Phosphatidylinositol species in mouse NIH-3T3 fibroblasts over time after exposure to diverse cell-death inducers

Mouse NIH-3T3 fibroblasts were exposed to serum withdrawal or to mechanistically different stressors, and molecular species of phosphatidylinositol (PI) were measured by targeted LC-MS/MS from 10 minutes to 48 hours. The stressors were staurosporine (a broad kinase inhibitor), TNFα (a death-receptor ligand), etoposide (a topoisomerase II poison), mitomycin C (a DNA crosslinker), valinomycin (a potassium ionophore that depolarizes mitochondria), thapsigargin (a SERCA pump inhibitor that causes ER stress) and cycloheximide (a translation inhibitor); DMSO served as vehicle. The question is how the balance between monounsaturated PI species, whose acyl chains depend on stearoyl-CoA desaturase 1 (SCD1), and polyunsaturated PI species shifts as cell death begins.

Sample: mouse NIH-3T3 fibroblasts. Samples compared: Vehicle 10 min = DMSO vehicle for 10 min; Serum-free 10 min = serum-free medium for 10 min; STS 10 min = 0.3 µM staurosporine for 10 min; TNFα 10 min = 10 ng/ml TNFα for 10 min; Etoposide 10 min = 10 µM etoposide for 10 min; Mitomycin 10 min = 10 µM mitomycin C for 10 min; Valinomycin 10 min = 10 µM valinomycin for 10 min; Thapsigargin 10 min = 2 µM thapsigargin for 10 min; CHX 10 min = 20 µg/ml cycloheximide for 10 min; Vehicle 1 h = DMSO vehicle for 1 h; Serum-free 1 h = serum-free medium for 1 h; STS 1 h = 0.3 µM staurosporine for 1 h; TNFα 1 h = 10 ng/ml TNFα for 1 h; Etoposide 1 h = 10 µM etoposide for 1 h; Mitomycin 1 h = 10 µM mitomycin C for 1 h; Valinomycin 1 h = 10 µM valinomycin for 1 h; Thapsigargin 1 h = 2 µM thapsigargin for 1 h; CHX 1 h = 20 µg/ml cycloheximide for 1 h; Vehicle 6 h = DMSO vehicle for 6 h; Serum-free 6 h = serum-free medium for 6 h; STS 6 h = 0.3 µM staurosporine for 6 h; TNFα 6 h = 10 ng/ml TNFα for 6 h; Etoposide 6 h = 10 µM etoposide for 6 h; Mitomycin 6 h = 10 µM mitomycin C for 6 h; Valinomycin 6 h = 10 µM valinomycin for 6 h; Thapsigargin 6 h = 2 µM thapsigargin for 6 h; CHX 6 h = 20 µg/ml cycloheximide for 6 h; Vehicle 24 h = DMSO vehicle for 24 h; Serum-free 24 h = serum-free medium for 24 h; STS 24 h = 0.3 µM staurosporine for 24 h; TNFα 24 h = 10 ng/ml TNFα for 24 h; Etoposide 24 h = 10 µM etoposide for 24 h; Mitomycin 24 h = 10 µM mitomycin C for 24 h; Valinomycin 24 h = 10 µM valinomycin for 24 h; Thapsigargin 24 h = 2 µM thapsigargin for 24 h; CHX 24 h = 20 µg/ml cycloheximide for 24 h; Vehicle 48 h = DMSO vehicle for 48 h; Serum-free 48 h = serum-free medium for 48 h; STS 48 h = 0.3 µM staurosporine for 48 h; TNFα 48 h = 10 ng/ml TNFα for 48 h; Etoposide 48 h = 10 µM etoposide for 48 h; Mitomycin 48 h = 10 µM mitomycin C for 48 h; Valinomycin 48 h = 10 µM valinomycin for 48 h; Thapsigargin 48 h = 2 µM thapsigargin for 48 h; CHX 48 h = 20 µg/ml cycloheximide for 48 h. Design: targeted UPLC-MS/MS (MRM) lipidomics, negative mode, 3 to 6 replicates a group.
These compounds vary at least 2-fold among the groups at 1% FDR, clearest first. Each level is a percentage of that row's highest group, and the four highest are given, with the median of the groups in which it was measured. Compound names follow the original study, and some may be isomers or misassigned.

metabolite	levels
PI 16:0_18:1	Valinomycin 24 h (100), Valinomycin 48 h (69), Valinomycin 6 h (65), TNFα 48 h (38), median of 45 (12)
PI 18:1_18:1	TNFα 48 h (100), Thapsigargin 6 h (70), Vehicle 48 h (69), Thapsigargin 24 h (67), median of 45 (25)
PI 18:0_22:5	Valinomycin 24 h (100), Valinomycin 48 h (79), Valinomycin 6 h (60), Thapsigargin 48 h (46), median of 45 (23)
PI 18:1_20:4	Serum-free 10 min (100), Mitomycin 10 min (96), TNFα 24 h (96), Valinomycin 10 min (96), median of 45 (80)
PI 16:1_18:1	TNFα 48 h (100), Vehicle 48 h (93), Thapsigargin 10 min (76), Thapsigargin 24 h (75), median of 45 (29)
PI 18:1_20:5	Thapsigargin 10 min (100), Thapsigargin 1 h (96), Etoposide 10 min (90), Valinomycin 10 min (88), median of 45 (71)
PI 18:0_20:3	Valinomycin 48 h (100), Valinomycin 24 h (92), Thapsigargin 48 h (86), Valinomycin 6 h (76), median of 45 (36)
PI 18:0_20:4	CHX 24 h (100), Serum-free 24 h (98), Serum-free 48 h (97), STS 48 h (95), median of 45 (81)
PI 16:0_20:3	Valinomycin 48 h (100), Valinomycin 24 h (97), Valinomycin 6 h (81), Thapsigargin 24 h (65), median of 45 (29)
PI 18:0_22:6	Valinomycin 24 h (100), Valinomycin 48 h (75), Valinomycin 6 h (44), Mitomycin 24 h (35), median of 45 (16)
PI 18:1_20:3	Mitomycin 48 h (100), Thapsigargin 6 h (93), Mitomycin 24 h (90), Thapsigargin 24 h (72), median of 45 (52)
PI 16:0_20:4	Etoposide 6 h (100), STS 48 h (94), Etoposide 48 h (93), Thapsigargin 10 min (93), median of 45 (79)

Several polyunsaturated species, including PI 18:0_22:5, 18:0_22:6, 18:0_20:3 and 16:0_20:3, reach their highest shares after 24–48 hours of valinomycin. The two monounsaturated species PI 18:1_18:1 and PI 16:1_18:1 peak after 48 hours of TNFα. Values are each species' share of total detected PI, not absolute amounts. Detached cells were discarded before harvest, so the samples are weighted toward cells that were still viable or in early apoptosis.